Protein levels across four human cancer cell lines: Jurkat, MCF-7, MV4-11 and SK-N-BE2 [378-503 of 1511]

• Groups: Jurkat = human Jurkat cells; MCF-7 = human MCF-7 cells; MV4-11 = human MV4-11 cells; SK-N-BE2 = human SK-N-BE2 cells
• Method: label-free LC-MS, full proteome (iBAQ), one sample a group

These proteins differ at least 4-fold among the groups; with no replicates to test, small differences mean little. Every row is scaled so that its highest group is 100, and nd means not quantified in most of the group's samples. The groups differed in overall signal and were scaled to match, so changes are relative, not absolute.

• Ribosome biogenesis protein WDR12 (WDR12); Jurkat = 43, MCF-7 = 17, MV4-11 = 31, SK-N-BE2 = 100
• m7GpppX diphosphatase (DCPS); Jurkat = 100, MCF-7 = 23, MV4-11 = 86, SK-N-BE2 = 95
• Large ribosomal subunit protein mL38 (MRPL38); Jurkat = 23, MCF-7 = 52, MV4-11 = 100, SK-N-BE2 = 49
• Vesicle transport protein GOT1B (GOLT1B); Jurkat = 100, MCF-7 = 29, MV4-11 = 32, SK-N-BE2 = 3
• Aldehyde dehydrogenase X, mitochondrial (ALDH1B1); Jurkat = 2, MCF-7 = 46, MV4-11 = 49, SK-N-BE2 = 100
• ADP-dependent glucokinase (ADPGK); Jurkat = 21, MCF-7 = 42, MV4-11 = 100, SK-N-BE2 = 24
• 26S proteasome non-ATPase regulatory subunit 10 (PSMD10); Jurkat = 33, MCF-7 = 100, MV4-11 = 27, SK-N-BE2 = 20
• Thyroid receptor-interacting protein 6 (TRIP6); Jurkat = 13, MCF-7 = 100, MV4-11 = 27, SK-N-BE2 = 4
• Gamma-soluble NSF attachment protein (NAPG); Jurkat = 62, MCF-7 = 100, MV4-11 = 59, SK-N-BE2 = 21
• Alkyldihydroxyacetonephosphate synthase, peroxisomal (AGPS); Jurkat = 55, MCF-7 = 17, MV4-11 = 100, SK-N-BE2 = 88
• Mitogen-activated protein kinase 14 (MAPK14); Jurkat = 100, MCF-7 = 29, MV4-11 = 72, SK-N-BE2 = 19
• Apoptosis regulator BAX (BAX); Jurkat = 7, MCF-7 = 69, MV4-11 = 100, SK-N-BE2 = 52
• Rho GTPase-activating protein 15 (ARHGAP15); Jurkat = 100, MCF-7 = <1, MV4-11 = 15, SK-N-BE2 = 1
• DNA ligase 1 (LIG1); Jurkat = 100, MCF-7 = 48, MV4-11 = 30, SK-N-BE2 = 8
• Non-histone chromosomal protein HMG-17 (HMGN2); Jurkat = 37, MCF-7 = 70, MV4-11 = 3, SK-N-BE2 = 100
• Coiled-coil domain-containing protein 6 (CCDC6); Jurkat = 24, MCF-7 = 100, MV4-11 = 21, SK-N-BE2 = 38
• PDZ and LIM domain protein 5 (PDLIM5); Jurkat = 50, MCF-7 = 30, MV4-11 = 19, SK-N-BE2 = 100
• Cofilin-2 (CFL2); Jurkat = <1, MCF-7 = 17, MV4-11 = 1, SK-N-BE2 = 100
• Ornithine aminotransferase, mitochondrial (OAT); Jurkat = 12, MCF-7 = 18, MV4-11 = 12, SK-N-BE2 = 100
• N(G),N(G)-dimethylarginine dimethylaminohydrolase 1 (DDAH1); Jurkat = 30, MCF-7 = 24, MV4-11 = <1, SK-N-BE2 = 100
• E3 ubiquitin-protein ligase RNF126 (RNF126); Jurkat = 60, MCF-7 = 13, MV4-11 = 53, SK-N-BE2 = 100
• Helicase MOV-10 (MOV10); Jurkat = 100, MCF-7 = 45, MV4-11 = 3, SK-N-BE2 = 31
• Branched-chain-amino-acid aminotransferase, cytosolic (BCAT1); Jurkat = 44, MCF-7 = 6, MV4-11 = 32, SK-N-BE2 = 100
• Voltage-gated potassium channel subunit beta-2 (KCNAB2); Jurkat = 98, MCF-7 = 2, MV4-11 = 100, SK-N-BE2 = 9
• Dihydropyrimidinase-related protein 1 (CRMP1); Jurkat = <1, MCF-7 = 7, MV4-11 = nd, SK-N-BE2 = 100
• Ubiquitin carboxyl-terminal hydrolase 8 (USP8); Jurkat = 22, MCF-7 = 100, MV4-11 = 24, SK-N-BE2 = 16
• CB1 cannabinoid receptor-interacting protein 1 (CNRIP1); Jurkat = nd, MCF-7 = 1, MV4-11 = nd, SK-N-BE2 = 100
• PDZ and LIM domain protein 4 (PDLIM4); Jurkat = 4, MCF-7 = 6, MV4-11 = nd, SK-N-BE2 = 100
• Bleomycin hydrolase (BLMH); Jurkat = 100, MCF-7 = 31, MV4-11 = 76, SK-N-BE2 = 23
• DNA mismatch repair protein Msh2 (MSH2); Jurkat = 5, MCF-7 = 100, MV4-11 = 70, SK-N-BE2 = 63
• Galectin-3-binding protein (LGALS3BP); Jurkat = 36, MCF-7 = 100, MV4-11 = 19, SK-N-BE2 = 50
• Paired mesoderm homeobox protein 2A (PHOX2A/PHOX2B); Jurkat = nd, MCF-7 = 3, MV4-11 = nd, SK-N-BE2 = 100
• Dual specificity protein phosphatase 3 (DUSP3); Jurkat = 21, MCF-7 = 49, MV4-11 = 100, SK-N-BE2 = 51
• VIP peptides (VIP); Jurkat = nd, MCF-7 = <1, MV4-11 = nd, SK-N-BE2 = 100
• Protein HGH1 homolog (HGH1); Jurkat = 28, MCF-7 = 17, MV4-11 = 100, SK-N-BE2 = 24
• Bcl-2-associated transcription factor 1 (BCLAF1); Jurkat = 39, MCF-7 = 17, MV4-11 = 100, SK-N-BE2 = 20
• Neuroblast differentiation-associated protein AHNAK (AHNAK); Jurkat = 12, MCF-7 = 100, MV4-11 = 29, SK-N-BE2 = 9
• UPF0598 protein C8orf82 (C8orf82); Jurkat = 13, MCF-7 = 49, MV4-11 = 100, SK-N-BE2 = 14
• Stomatin (STOM); Jurkat = 7, MCF-7 = 32, MV4-11 = 100, SK-N-BE2 = 66
• Transcriptional repressor protein YY1 (YY1); Jurkat = 66, MCF-7 = 100, MV4-11 = 47, SK-N-BE2 = 22
• Protein Niban 2 (NIBAN2); Jurkat = 13, MCF-7 = 100, MV4-11 = 9, SK-N-BE2 = 41
• Nuclear inhibitor of protein phosphatase 1 (PPP1R8); Jurkat = 24, MCF-7 = 84, MV4-11 = 100, SK-N-BE2 = 58
• NADH dehydrogenase [ubiquinone] flavoprotein 2, mitochondrial (NDUFV2); Jurkat = 24, MCF-7 = 24, MV4-11 = 100, SK-N-BE2 = 94
• Vinculin (VCL); Jurkat = 14, MCF-7 = 68, MV4-11 = 100, SK-N-BE2 = 93
• Protein NDRG1 (NDRG1); Jurkat = 71, MCF-7 = 100, MV4-11 = 88, SK-N-BE2 = 25
• Translocon-associated protein subunit gamma (SSR3); Jurkat = 27, MCF-7 = 19, MV4-11 = 100, SK-N-BE2 = 67
• NADH dehydrogenase [ubiquinone] 1 alpha subcomplex subunit 11 (NDUFA11); Jurkat = 7, MCF-7 = 13, MV4-11 = 100, SK-N-BE2 = 40
• Branched-chain-amino-acid aminotransferase, mitochondrial (BCAT2); Jurkat = 79, MCF-7 = 99, MV4-11 = 100, SK-N-BE2 = 20
• NADH dehydrogenase [ubiquinone] flavoprotein 1, mitochondrial (NDUFV1); Jurkat = 8, MCF-7 = 17, MV4-11 = 100, SK-N-BE2 = 23
• Syntaxin-binding protein 2 (STXBP2); Jurkat = 49, MCF-7 = 35, MV4-11 = 100, SK-N-BE2 = 6
• Putative hydrolase DDAH2 (DDAH2); Jurkat = 70, MCF-7 = 100, MV4-11 = 4, SK-N-BE2 = 23
• Large ribosomal subunit protein mL63 (MRPL57); Jurkat = 18, MCF-7 = 98, MV4-11 = 100, SK-N-BE2 = 60
• Rho guanine nucleotide exchange factor 2 (ARHGEF2); Jurkat = 79, MCF-7 = 15, MV4-11 = 100, SK-N-BE2 = 36
• Transmembrane protein 256 (TMEM256); Jurkat = 15, MCF-7 = 12, MV4-11 = 100, SK-N-BE2 = 3
• Serine/threonine-protein kinase PAK 4 (PAK4); Jurkat = 38, MCF-7 = 100, MV4-11 = 16, SK-N-BE2 = 20
• Ubiquitin-conjugating enzyme E2 T (UBE2T); Jurkat = 8, MCF-7 = 76, MV4-11 = 18, SK-N-BE2 = 100
• Myosin-10 (MYH10); Jurkat = 100, MCF-7 = 42, MV4-11 = 11, SK-N-BE2 = 88
• Galactose mutarotase (GALM); Jurkat = 3, MCF-7 = 48, MV4-11 = 100, SK-N-BE2 = 5
• Endoplasmic reticulum aminopeptidase 1 (ERAP1); Jurkat = 100, MCF-7 = 12, MV4-11 = 22, SK-N-BE2 = 44
• Retinol dehydrogenase 11 (RDH11); Jurkat = 100, MCF-7 = 69, MV4-11 = 19, SK-N-BE2 = 90
• Rho guanine nucleotide exchange factor 1 (ARHGEF1); Jurkat = 100, MCF-7 = 35, MV4-11 = 88, SK-N-BE2 = 23
• Dipeptidyl peptidase 1 (CTSC); Jurkat = 29, MCF-7 = 22, MV4-11 = 100, SK-N-BE2 = 37
• Protein lin-28 homolog B (LIN28B); Jurkat = <1, MCF-7 = 10, MV4-11 = nd, SK-N-BE2 = 100
• Ribonuclease T2 (RNASET2); Jurkat = 20, MCF-7 = 19, MV4-11 = 100, SK-N-BE2 = 73
• Methylated-DNA--protein-cysteine methyltransferase (MGMT); Jurkat = 100, MCF-7 = 73, MV4-11 = 16, SK-N-BE2 = 98
• Large ribosomal subunit protein mL66 (MRPS18A); Jurkat = 18, MCF-7 = 42, MV4-11 = 100, SK-N-BE2 = 65
• C-terminal-binding protein 2 (CTBP2); Jurkat = <1, MCF-7 = 100, MV4-11 = 37, SK-N-BE2 = 40
• Formin-binding protein 1 (FNBP1); Jurkat = 100, MCF-7 = 8, MV4-11 = 59, SK-N-BE2 = 12
• Beta-arrestin-1 (ARRB1); Jurkat = 30, MCF-7 = 20, MV4-11 = 82, SK-N-BE2 = 100
• Serine/threonine-protein kinase Nek7 (NEK7); Jurkat = 100, MCF-7 = 21, MV4-11 = 30, SK-N-BE2 = 18
• Carboxymethylenebutenolidase homolog (CMBL); Jurkat = <1, MCF-7 = 100, MV4-11 = <1, SK-N-BE2 = 25
• Calpain-6 (CAPN6); Jurkat = 2, MCF-7 = 19, MV4-11 = nd, SK-N-BE2 = 100
• High mobility group protein HMG-I/HMG-Y (HMGA1); Jurkat = 24, MCF-7 = 39, MV4-11 = 100, SK-N-BE2 = 62
• T-cell surface glycoprotein CD3 delta chain (CD3D); Jurkat = 100, MCF-7 = <1, MV4-11 = 3, SK-N-BE2 = nd
• Neurosecretory protein VGF (VGF); Jurkat = <1, MCF-7 = 19, MV4-11 = <1, SK-N-BE2 = 100
• Nucleoporin Nup43 (NUP43); Jurkat = 54, MCF-7 = 14, MV4-11 = 100, SK-N-BE2 = 31
• Arfaptin-2 (ARFIP2); Jurkat = 34, MCF-7 = 100, MV4-11 = 5, SK-N-BE2 = 23
• FAS-associated factor 1 (FAF1); Jurkat = 100, MCF-7 = 23, MV4-11 = 48, SK-N-BE2 = 69
• Rho-related GTP-binding protein RhoC (RHOC); Jurkat = 100, MCF-7 = 45, MV4-11 = 15, SK-N-BE2 = 51
• Desmoplakin (DSP); Jurkat = 7, MCF-7 = 100, MV4-11 = 1, SK-N-BE2 = 2
• Tyrosine-protein kinase HCK (HCK); Jurkat = 3, MCF-7 = 7, MV4-11 = 100, SK-N-BE2 = 13
• Phosphopantothenate--cysteine ligase (PPCS); Jurkat = 44, MCF-7 = 54, MV4-11 = 100, SK-N-BE2 = 24
• Leupaxin (LPXN); Jurkat = 100, MCF-7 = nd, MV4-11 = 35, SK-N-BE2 = 3
• Vacuolar protein sorting-associated protein 4B (VPS4B); Jurkat = 71, MCF-7 = 100, MV4-11 = 54, SK-N-BE2 = 24
• REST corepressor 1 (RCOR1); Jurkat = 65, MCF-7 = 100, MV4-11 = 65, SK-N-BE2 = 25
• Guanine nucleotide-binding protein G(o) subunit alpha (GNAO1); Jurkat = 12, MCF-7 = <1, MV4-11 = nd, SK-N-BE2 = 100
• Chronophin (PDXP); Jurkat = 90, MCF-7 = 23, MV4-11 = 78, SK-N-BE2 = 100
• Glycogenin-1 (GYG1); Jurkat = 6, MCF-7 = 31, MV4-11 = 100, SK-N-BE2 = 61
• Cadherin-1 (CDH1); Jurkat = 14, MCF-7 = 100, MV4-11 = <1, SK-N-BE2 = nd
• Phosphatidylserine synthase 1 (PTDSS1); Jurkat = 24, MCF-7 = 8, MV4-11 = 100, SK-N-BE2 = 15
• Gelsolin (GSN); Jurkat = 18, MCF-7 = 79, MV4-11 = 100, SK-N-BE2 = 9
• Golgi-associated plant pathogenesis-related protein 1 (GLIPR2); Jurkat = 100, MCF-7 = 3, MV4-11 = 16, SK-N-BE2 = 64
• Large ribosomal subunit protein bL19m (MRPL19); Jurkat = 24, MCF-7 = 52, MV4-11 = 100, SK-N-BE2 = 90
• Mitochondrial import inner membrane translocase subunit Tim8 B (TIMM8B); Jurkat = 13, MCF-7 = 13, MV4-11 = 87, SK-N-BE2 = 100
• Radixin (RDX); Jurkat = 22, MCF-7 = 63, MV4-11 = 27, SK-N-BE2 = 100
• Large ribosomal subunit protein bL33m (MRPL33); Jurkat = 24, MCF-7 = 47, MV4-11 = 100, SK-N-BE2 = 80
• Delta(14)-sterol reductase TM7SF2 (TM7SF2); Jurkat = 100, MCF-7 = 11, MV4-11 = <1, SK-N-BE2 = 3
• RUN and FYVE domain-containing protein 1 (RUFY1); Jurkat = 41, MCF-7 = 89, MV4-11 = 100, SK-N-BE2 = 23
• Retinoid-inducible serine carboxypeptidase (SCPEP1); Jurkat = 30, MCF-7 = 18, MV4-11 = 100, SK-N-BE2 = 46
• Tropomodulin-1 (TMOD1); Jurkat = <1, MCF-7 = 5, MV4-11 = 2, SK-N-BE2 = 100
• Glutathione peroxidase 1 (GPX1); Jurkat = 12, MCF-7 = 35, MV4-11 = 100, SK-N-BE2 = 7
• Syntenin-1 (SDCBP); Jurkat = 28, MCF-7 = 12, MV4-11 = 100, SK-N-BE2 = 20
• Stomatin-like protein 2, mitochondrial (STOML2); Jurkat = 61, MCF-7 = 23, MV4-11 = 96, SK-N-BE2 = 100
• Glycerol-3-phosphate dehydrogenase, mitochondrial (GPD2); Jurkat = 4, MCF-7 = 100, MV4-11 = 29, SK-N-BE2 = 37
• Adenylate kinase 4, mitochondrial (AK4); Jurkat = 2, MCF-7 = 100, MV4-11 = nd, SK-N-BE2 = 10
• Superoxide dismutase [Mn], mitochondrial (SOD2); Jurkat = 36, MCF-7 = 22, MV4-11 = 100, SK-N-BE2 = 9
• Poly(A) polymerase alpha (PAPOLA); Jurkat = 24, MCF-7 = 100, MV4-11 = 47, SK-N-BE2 = 30
• Peroxiredoxin-like 2A (PRXL2A); Jurkat = 50, MCF-7 = 100, MV4-11 = 9, SK-N-BE2 = 80
• Cytoplasmic aconitate hydratase (ACO1); Jurkat = 100, MCF-7 = 26, MV4-11 = 90, SK-N-BE2 = 8
• Cyclin-dependent kinase 4 (CDK4); Jurkat = 14, MCF-7 = 62, MV4-11 = 16, SK-N-BE2 = 100
• p53 and DNA damage-regulated protein 1 (PDRG1); Jurkat = 46, MCF-7 = 9, MV4-11 = 100, SK-N-BE2 = 39
• Serine hydrolase BPHL (BPHL); Jurkat = 6, MCF-7 = 100, MV4-11 = 13, SK-N-BE2 = 33
• Core-binding factor subunit beta (CBFB); Jurkat = 100, MCF-7 = 5, MV4-11 = 62, SK-N-BE2 = 27
• Transmembrane protein 70, mitochondrial (TMEM70); Jurkat = 14, MCF-7 = 27, MV4-11 = 100, SK-N-BE2 = 19
• Ribosome-binding protein 1 (RRBP1); Jurkat = 24, MCF-7 = 60, MV4-11 = 100, SK-N-BE2 = 19
• Dipeptidyl peptidase 2 (DPP7); Jurkat = 23, MCF-7 = 44, MV4-11 = 100, SK-N-BE2 = 84
• Lysosome membrane protein 2 (SCARB2); Jurkat = 14, MCF-7 = 21, MV4-11 = 7, SK-N-BE2 = 100
• Regulator of G-protein signaling 10 (RGS10); Jurkat = 100, MCF-7 = 54, MV4-11 = 23, SK-N-BE2 = 29
• Cytochrome c oxidase assembly factor 4 homolog, mitochondrial (COA4); Jurkat = 21, MCF-7 = 33, MV4-11 = 46, SK-N-BE2 = 100
• Heme-binding protein 1 (HEBP1); Jurkat = 11, MCF-7 = 100, MV4-11 = 33, SK-N-BE2 = 3
• Phosphoinositide 3-kinase adapter protein 1 (PIK3AP1); Jurkat = <1, MCF-7 = nd, MV4-11 = 100, SK-N-BE2 = <1
• Protein LTV1 homolog (LTV1); Jurkat = 100, MCF-7 = 12, MV4-11 = 39, SK-N-BE2 = 13
• Serine/threonine-protein phosphatase 2A 65 kDa regulatory subunit A beta isoform (PPP2R1B); Jurkat = 100, MCF-7 = 11, MV4-11 = 7, SK-N-BE2 = 99
• Protein FAM107B (FAM107B); Jurkat = 12, MCF-7 = 18, MV4-11 = 48, SK-N-BE2 = 100
• Delta(14)-sterol reductase LBR (LBR); Jurkat = 36, MCF-7 = 18, MV4-11 = 100, SK-N-BE2 = 66
• Plastin-3 (PLS3); Jurkat = 45, MCF-7 = 100, MV4-11 = 1, SK-N-BE2 = 28